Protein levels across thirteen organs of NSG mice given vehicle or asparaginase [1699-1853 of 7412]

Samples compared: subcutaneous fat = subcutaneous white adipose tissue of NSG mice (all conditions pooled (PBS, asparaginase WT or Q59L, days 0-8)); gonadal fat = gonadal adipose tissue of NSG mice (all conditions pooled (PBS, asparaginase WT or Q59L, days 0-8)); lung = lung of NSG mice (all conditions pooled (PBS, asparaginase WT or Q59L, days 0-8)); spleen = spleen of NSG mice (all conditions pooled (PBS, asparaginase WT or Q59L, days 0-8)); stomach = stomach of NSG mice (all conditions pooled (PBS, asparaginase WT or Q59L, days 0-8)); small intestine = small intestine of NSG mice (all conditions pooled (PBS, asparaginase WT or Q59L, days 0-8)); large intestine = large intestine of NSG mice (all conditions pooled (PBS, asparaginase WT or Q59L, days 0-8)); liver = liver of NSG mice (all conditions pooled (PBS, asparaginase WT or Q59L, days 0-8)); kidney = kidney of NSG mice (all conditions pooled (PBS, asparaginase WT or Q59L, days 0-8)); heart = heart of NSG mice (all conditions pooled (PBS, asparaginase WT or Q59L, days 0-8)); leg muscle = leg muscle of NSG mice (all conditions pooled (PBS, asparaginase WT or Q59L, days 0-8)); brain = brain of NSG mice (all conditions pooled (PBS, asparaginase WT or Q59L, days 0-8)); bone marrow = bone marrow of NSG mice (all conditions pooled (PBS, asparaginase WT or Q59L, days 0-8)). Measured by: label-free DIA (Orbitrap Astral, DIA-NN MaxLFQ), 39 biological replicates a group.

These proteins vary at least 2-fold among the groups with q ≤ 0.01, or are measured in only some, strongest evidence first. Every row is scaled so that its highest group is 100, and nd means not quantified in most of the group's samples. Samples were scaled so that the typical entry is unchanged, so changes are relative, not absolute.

gene	name	subcutaneous fat	gonadal fat	lung	spleen	stomach	small intestine	large intestine	liver	kidney	heart	leg muscle	brain	bone marrow
Glb1l	Beta-galactosidase-1-like protein	28	34	10	18	nd	nd	nd	25	100	nd	nd	nd	16
Ppp2r1b	Serine/threonine-protein phosphatase 2A 65 kDa regulatory subunit A beta isoform	92	100	39	42	22	13	22	11	23	nd	nd	10	36
Vcam1	Vascular cell adhesion protein 1	17	17	26	100	11	10	11	13	12	13	nd	30	57
Col3a1	Collagen alpha-1(III) chain	51	33	100	nd	12	13	12	nd	nd	10	37	nd	nd
Brat1	Integrator complex assembly factor BRAT1	nd	nd	10	16	nd	nd	nd	nd	nd	nd	100	nd	18
Acsm5	Acyl-coenzyme A synthetase ACSM5, mitochondrial	10	11	nd	nd	nd	nd	nd	100	69	23	nd	nd	nd
Ccsap	Centriole, cilia and spindle-associated protein	nd	nd	10	nd	nd	nd	nd	nd	nd	nd	nd	100	nd
Ehd1	EH domain-containing protein 1	52	79	100	26	24	12	13	12	32	26	10	15	19
Grhpr	Glyoxylate reductase/hydroxypyruvate reductase	24	35	11	10	24	11	15	84	100	51	49	28	10
Nceh1	Neutral cholesterol ester hydrolase 1	14	13	78	37	50	10	21	20	51	100	17	94	37
Rac1	Ras-related C3 botulinum toxin substrate 1	42	30	49	62	39	18	31	10	20	23	20	100	51
Sntb2	Beta-2-syntrophin	30	37	100	48	64	22	36	10	32	17	14	12	16
Apcs	Serum amyloid P-component	100	72	58	32	19	43	13	73	56	96	42	10	44
Adk	Adenosine kinase	16	16	20	16	11	21	27	100	22	42	14	12	10
Mrpl14	Large ribosomal subunit protein uL14m	26	32	10	35	42	24	63	43	51	100	35	38	25
Igfbp7	Insulin-like growth factor-binding protein 7	60	46	80	38	39	31	35	26	100	37	29	10	20
Dnaja4	DnaJ homolog subfamily A member 4	14	18	31	16	20	15	17	10	18	100	53	34	18
Phyhd1	Phytanoyl-CoA dioxygenase domain-containing protein 1	38	50	15	16	14	nd	10	100	58	46	21	16	10
Klkb1	Plasma kallikrein	100	54	53	19	16	22	13	53	34	47	35	10	29
Pdia4	Protein disulfide-isomerase A4	47	52	23	22	36	31	53	100	34	13	12	10	23
Nsfl1c	NSFL1 cofactor p47	30	30	25	10	25	32	31	62	100	55	87	48	11
Tom1l2	TOM1-like protein 2	29	27	27	16	27	23	24	10	41	60	36	100	10
Casp3	Caspase-3	37	35	32	89	38	80	61	29	25	20	10	13	100
Septin4	Septin-4	20	20	78	35	11	18	12	10	11	15	11	100	11
Pde2a	cGMP-dependent 3',5'-cyclic phosphodiesterase	32	25	10	22	15	nd	45	18	nd	nd	nd	100	72
Coro1c	Coronin-1C	32	32	78	65	100	80	93	20	39	17	10	70	56
Snrpc	U1 small nuclear ribonucleoprotein C	10	18	40	20	15	25	40	22	63	100	nd	17	18
Pgd	6-phosphogluconate dehydrogenase, decarboxylating	70	100	30	29	36	30	33	12	16	20	13	10	80
Fam210a	Protein FAM210A	nd	10	17	14	24	27	14	14	38	100	31	41	13
Myo15b	Myosin XVB	nd	nd	nd	nd	10	100	88	nd	38	nd	nd	nd	nd
Lin7c	Protein lin-7 homolog C	25	28	29	17	25	34	34	28	64	27	28	100	10
Acaa1a	3-ketoacyl-CoA thiolase A, peroxisomal	58	100	26	17	28	36	24	93	97	27	10	13	14
Hscb	Iron-sulfur cluster co-chaperone protein HscB	15	17	10	10	16	13	22	22	54	100	37	28	20
Was	Actin nucleation-promoting factor WAS	34	19	33	96	nd	14	11	15	10	nd	nd	nd	100
Srm	Spermidine synthase	46	51	19	67	35	64	37	30	10	16	14	56	100
Pcyt2	Ethanolamine-phosphate cytidylyltransferase	20	18	10	12	10	40	14	100	28	39	29	35	13
Psmg3	Proteasome assembly chaperone 3	29	41	30	100	10	59	15	38	22	74	37	24	83
Add1	Alpha-adducin	24	20	36	24	16	19	23	10	42	16	11	100	18
Fam171a2	Protein FAM171A2	10	10	11	nd	15	nd	18	nd	nd	nd	nd	100	nd
Ckap4	Cytoskeleton-associated protein 4	50	32	88	36	78	25	62	10	12	33	21	26	100
Twf2	Twinfilin-2	38	31	44	64	20	19	16	10	15	70	70	62	100
Necab2	N-terminal EF-hand calcium-binding protein 2	nd	nd	nd	nd	nd	nd	7	nd	nd	nd	nd	100	nd
Irgm2	Immunity-related GTPase family M protein 2	13	12	18	28	10	100	14	13	nd	nd	nd	nd	12
Rnaseh2b	Ribonuclease H2 subunit B	nd	nd	19	65	23	nd	27	nd	nd	nd	nd	10	100
Serpinc1	Antithrombin-III	100	85	54	14	16	13	10	36	26	80	45	11	14
Lama5	Laminin subunit alpha-5	17	16	100	10	33	15	16	12	21	24	12	11	nd
Ccdc141	Coiled-coil domain-containing protein 141	nd	10	37	16	15	nd	nd	nd	14	100	nd	16	nd
Sri	Sorcin	52	47	44	35	48	56	100	10	49	55	12	32	55
Hsd17b11	Estradiol 17-beta-dehydrogenase 11	38	35	91	35	58	23	52	28	100	10	nd	26	36
Afdn	Afadin	43	46	100	22	39	37	43	47	54	37	37	51	10
Tmem120b	Transmembrane protein 120B	100	72	10	23	nd	nd	nd	nd	nd	nd	nd	21	20
Cyp51a1	Lanosterol 14-alpha demethylase	18	17	10	14	43	60	36	55	100	nd	nd	18	15
Rhog	Rho-related GTP-binding protein RhoG	35	30	100	97	20	31	21	nd	10	nd	nd	57	87
Ctnnd1	Catenin delta-1	20	21	100	24	68	65	82	42	44	17	10	21	15
Hapln4	Hyaluronan and proteoglycan link protein 4	nd	nd	nd	nd	nd	nd	6	nd	nd	nd	nd	100	nd
Golph3l	Golgi phosphoprotein 3-like	13	13	11	17	18	29	100	nd	11	nd	nd	10	22
Erh	Enhancer of rudimentary homolog	57	56	50	10	41	28	75	100	94	71	42	52	17
Nit1	Deaminated glutathione amidase	42	41	28	12	31	30	39	44	100	53	47	28	10
Sparcl1	SPARC-like protein 1	25	28	45	10	34	31	46	18	18	34	46	100	nd
Man1a1	Mannosyl-oligosaccharide 1,2-alpha-mannosidase IA	71	45	45	36	79	44	55	100	67	20	nd	10	45
Dnase1	Deoxyribonuclease-1	nd	nd	nd	22	10	nd	nd	nd	100	nd	nd	nd	nd
Hdhd5	Haloacid dehalogenase-like hydrolase domain-containing 5	24	27	10	24	23	nd	24	57	27	100	75	22	23
Cdk4	Cyclin-dependent kinase 4	51	54	51	100	33	41	38	16	42	nd	nd	10	100
Trip6	Thyroid receptor-interacting protein 6	54	55	74	48	45	35	66	41	100	53	nd	10	21
Phb2	Prohibitin-2	25	27	17	18	33	10	31	53	35	100	39	40	21
Shank3	SH3 and multiple ankyrin repeat domains protein 3	29	27	65	23	12	nd	10	18	21	28	25	100	11
Ttc7b	Tetratricopeptide repeat protein 7B	34	43	30	23	15	nd	10	nd	nd	28	nd	100	18
Arhgap1	Rho GTPase-activating protein 1	34	42	100	51	46	31	47	13	39	14	10	50	46
Mrrf	Ribosome-recycling factor, mitochondrial	24	20	10	12	17	20	16	36	40	100	36	37	13
Smap1	Stromal membrane-associated protein 1	21	15	28	43	24	28	26	18	15	10	nd	100	41
Lmod1	Leiomodin-1	12	10	14	22	100	39	88	nd	nd	nd	19	nd	nd
Emc2	ER membrane protein complex subunit 2	64	100	33	32	43	10	37	50	43	48	50	48	39
Ttyh2	Protein tweety homolog 2	28	36	nd	nd	nd	nd	10	100	20	nd	nd	53	nd
Fam98c	Family with sequence similarity 98, member C	13	10	17	14	14	37	26	19	15	nd	100	13	13
Casp6	Caspase-6	14	15	25	18	100	25	24	22	13	16	nd	nd	10
Tbc1d24	TBC1 domain family member 24	12	10	15	20	23	19	16	15	14	nd	nd	100	23
Mtatp6	ATP synthase F(0) complex subunit a	nd	nd	10	16	21	nd	28	nd	17	100	40	92	11
Cd151	CD151 antigen	87	85	89	19	100	40	66	nd	26	39	nd	23	10
Tomm70	Mitochondrial import receptor subunit TOM70	22	24	12	20	27	12	25	24	21	23	10	100	17
Ddi2	Protein DDI1 homolog 2	20	19	29	34	16	37	22	100	38	14	10	23	28
Slc23a2	Solute carrier family 23 member 2	nd	15	30	nd	33	29	22	nd	10	nd	nd	100	nd
Atp8a1	Phospholipid-transporting ATPase IA	11	10	63	24	13	19	15	nd	33	19	15	100	22
Rab44	Ras-related protein Rab-44	18	10	21	21	nd	nd	nd	nd	nd	nd	nd	nd	100
Pdlim1	PDZ and LIM domain protein 1	32	36	40	26	30	45	98	37	17	100	51	10	15
Rgs6	Regulator of G-protein signaling 6	nd	nd	nd	nd	14	nd	10	nd	nd	nd	nd	100	nd
Rin3	Ras and Rab interactor 3	23	21	100	45	10	17	12	30	24	nd	nd	nd	42
Btf3	Transcription factor BTF3	32	28	21	51	26	42	29	100	44	23	36	10	76
Rps11	Small ribosomal subunit protein uS17	10	13	25	54	59	100	51	55	26	30	29	16	56
Gstt3	Glutathione S-transferase theta-3	43	36	87	24	94	58	90	50	100	12	10	15	12
Dnmt1	DNA (cytosine-5)-methyltransferase 1	10	11	18	54	17	37	22	12	13	12	13	14	100
Ermp1	Endoplasmic reticulum metallopeptidase 1	77	100	25	36	90	19	21	17	10	nd	16	23	35
Mthfd1l	Monofunctional C1-tetrahydrofolate synthase, mitochondrial	13	10	33	99	27	44	45	15	13	nd	nd	83	100
Mmrn1	Multimerin-1	nd	15	39	86	nd	nd	10	17	nd	nd	nd	nd	100
Phkg1	Phosphorylase b kinase gamma catalytic chain, skeletal muscle/heart isoform	12	10	12	nd	nd	nd	nd	nd	nd	11	100	32	11
Pick1	PRKCA-binding protein	nd	nd	18	nd	36	nd	29	nd	nd	12	nd	100	10
Ptprs	Receptor-type tyrosine-protein phosphatase S	15	16	26	16	13	21	17	nd	10	17	nd	100	13
Tmem126a	Transmembrane protein 126A	18	19	15	10	30	12	24	33	36	100	29	46	11
Akr7a2	Aflatoxin B1 aldehyde reductase member 2	18	22	14	14	21	24	21	48	100	37	34	21	10
Afg1l	AFG1-like ATPase	25	30	20	12	46	23	23	24	47	100	29	31	10
Nrp1	Neuropilin-1	36	26	100	20	14	nd	11	14	10	22	13	11	15
Cyb5b	Cytochrome b5 type B	100	82	14	16	17	14	21	27	30	10	16	41	29
Upp1	Uridine phosphorylase 1	nd	10	33	nd	40	100	25	nd	21	19	nd	nd	18
Rab3il1	Guanine nucleotide exchange factor for Rab-3A	64	39	33	100	26	nd	nd	nd	42	nd	nd	10	55
Dnm1l	Dynamin-1-like protein	14	15	15	19	19	11	18	17	14	25	25	100	16
Timp3	Metalloproteinase inhibitor 3	nd	18	51	100	22	nd	11	19	99	27	nd	13	94
Por	NADPH--cytochrome P450 reductase	81	100	58	14	23	20	17	38	30	11	11	17	21
Parp2	Poly [ADP-ribose] polymerase 2	nd	nd	nd	92	21	nd	16	nd	nd	nd	nd	11	100
Fblim1	Filamin-binding LIM protein 1	12	11	26	22	18	46	28	nd	16	100	nd	nd	nd
Usp31	ubiquitinyl hydrolase 1	nd	11	15	48	100	34	96	nd	nd	nd	nd	46	38
Tjp2	Tight junction protein 2	16	19	100	13	35	38	41	33	27	21	12	31	11
Fabp2	Fatty acid-binding protein, intestinal	nd	nd	nd	nd	nd	100	11	13	nd	nd	nd	nd	nd
Hpgd	15-hydroxyprostaglandin dehydrogenase [NAD(+)]	11	12	100	30	37	92	32	49	nd	nd	nd	nd	26
Myoc	Myocilin	nd	nd	100	nd	10	nd	nd	nd	nd	25	51	nd	9
Pip4k2a	Phosphatidylinositol 5-phosphate 4-kinase type-2 alpha	20	14	23	59	18	17	13	12	11	11	20	100	26
Clmn	Calmin	37	35	11	nd	27	26	41	76	100	nd	nd	64	nd
Itih2	Inter-alpha-trypsin inhibitor heavy chain H2	100	71	59	30	26	15	21	56	44	62	42	11	34
Smpdl3a	Cyclic GMP-AMP phosphodiesterase SMPDL3A	18	19	13	21	27	23	30	27	100	20	27	11	32
Bag2	BAG family molecular chaperone regulator 2	13	13	18	32	100	34	60	11	24	94	30	20	29
Gfod2	Glucose-fructose oxidoreductase domain-containing protein 2	24	24	43	nd	91	nd	100	nd	28	14	nd	11	nd
Chchd6	MICOS complex subunit Mic25	48	45	11	11	29	nd	20	nd	41	39	nd	100	12
Phyhipl	Phytanoyl-CoA hydroxylase-interacting protein-like	nd	nd	nd	nd	nd	nd	nd	nd	11	nd	nd	100	nd
Rpl7	Large ribosomal subunit protein uL30	19	20	23	75	42	34	35	42	22	25	11	19	100
Tango2	Transport and Golgi organization 2 homolog	nd	11	11	19	nd	nd	11	17	34	100	23	15	16
Rpl38	Large ribosomal subunit protein eL38	26	33	27	65	57	11	71	100	39	33	29	27	62
Mrpl1	Large ribosomal subunit protein uL1m	28	29	11	26	28	34	39	57	45	100	36	30	31
Akap12	A-kinase anchor protein 12	93	100	91	48	34	49	41	12	28	49	34	46	11
Mocs3	Adenylyltransferase and sulfurtransferase MOCS3	21	24	11	13	19	nd	15	25	28	100	36	24	14
Sytl4	Synaptotagmin-like protein 4	20	20	29	50	100	17	37	14	21	21	nd	11	38
Itpr3	Inositol 1,4,5-trisphosphate-gated calcium channel ITPR3	20	16	48	31	100	45	54	nd	nd	41	nd	11	15
Eps8l2	Epidermal growth factor receptor kinase substrate 8-like protein 2	11	13	59	nd	67	100	41	69	86	nd	nd	23	nd
Cdk1	Cyclin-dependent kinase 1	nd	nd	14	69	11	20	14	nd	nd	nd	nd	nd	100
Uros	Uroporphyrinogen-III synthase	19	24	18	100	14	14	11	15	21	39	32	22	91
Lancl2	LanC-like protein 2	21	17	23	27	15	27	19	11	17	32	35	100	28
Acly	ATP-citrate synthase	90	100	74	38	52	28	89	87	42	11	14	71	38
Lamc2	Laminin subunit gamma-2	nd	nd	100	nd	7	nd	nd	nd	nd	nd	nd	nd	nd
Tmem30a	Cell cycle control protein 50A	13	13	41	19	11	25	13	46	46	15	nd	100	21
Septin7	Septin-7	24	26	41	34	26	20	24	13	14	17	11	100	26
Slc25a10	Mitochondrial dicarboxylate carrier	100	86	17	12	30	30	33	32	53	11	nd	17	12
Timm10	Mitochondrial import inner membrane translocase subunit Tim10	26	28	11	nd	15	15	17	16	96	100	45	56	nd
Cfb	Complement factor B	100	77	49	21	16	23	17	24	35	56	37	11	25
Nhlrc1	E3 ubiquitin-protein ligase NHLRC1	nd	11	nd	nd	52	nd	21	20	84	60	100	14	nd
Arfgap1	ADP-ribosylation factor GTPase-activating protein 1	16	19	11	17	16	22	25	27	29	26	21	100	15
Chd9	Chromodomain-helicase-DNA-binding protein 9	nd	100	nd	13	nd	nd	nd	nd	nd	nd	nd	nd	11
Cdk2	Cyclin-dependent kinase 2	13	12	18	60	16	23	14	11	11	nd	nd	nd	100
Slc35a3	UDP-N-acetylglucosamine transporter	nd	11	19	14	48	47	100	31	36	nd	nd	nd	11
Cacnb2	Voltage-dependent L-type calcium channel subunit beta-2	nd	nd	11	nd	11	17	13	nd	nd	59	100	39	nd
Mtch1	Mitochondrial carrier homolog 1	20	21	50	20	28	nd	21	11	17	38	nd	100	12
Mrpl40	Large ribosomal subunit protein mL40	33	31	11	13	30	79	51	100	95	87	46	22	13
Mcm3	DNA replication licensing factor MCM3	nd	nd	16	80	17	43	26	11	12	nd	nd	nd	100
Bcl2l1	Bcl-2-like protein 1	46	66	39	11	32	26	29	85	100	26	nd	66	18
Abi3bp	ABI family member 3 binding protein	100	41	45	11	59	12	32	nd	nd	27	56	nd	nd
Frem2	FRAS1-related extracellular matrix protein 2	34	26	44	11	38	nd	37	21	20	40	100	25	11
Rbm47	RNA-binding protein 47	21	27	11	14	46	100	65	44	66	nd	nd	nd	nd
Crtc1	CREB-regulated transcription coactivator 1	13	14	13	11	11	nd	16	21	29	13	18	100	nd
Yap1	Transcriptional coactivator YAP1	70	64	83	17	53	65	65	57	71	100	63	21	11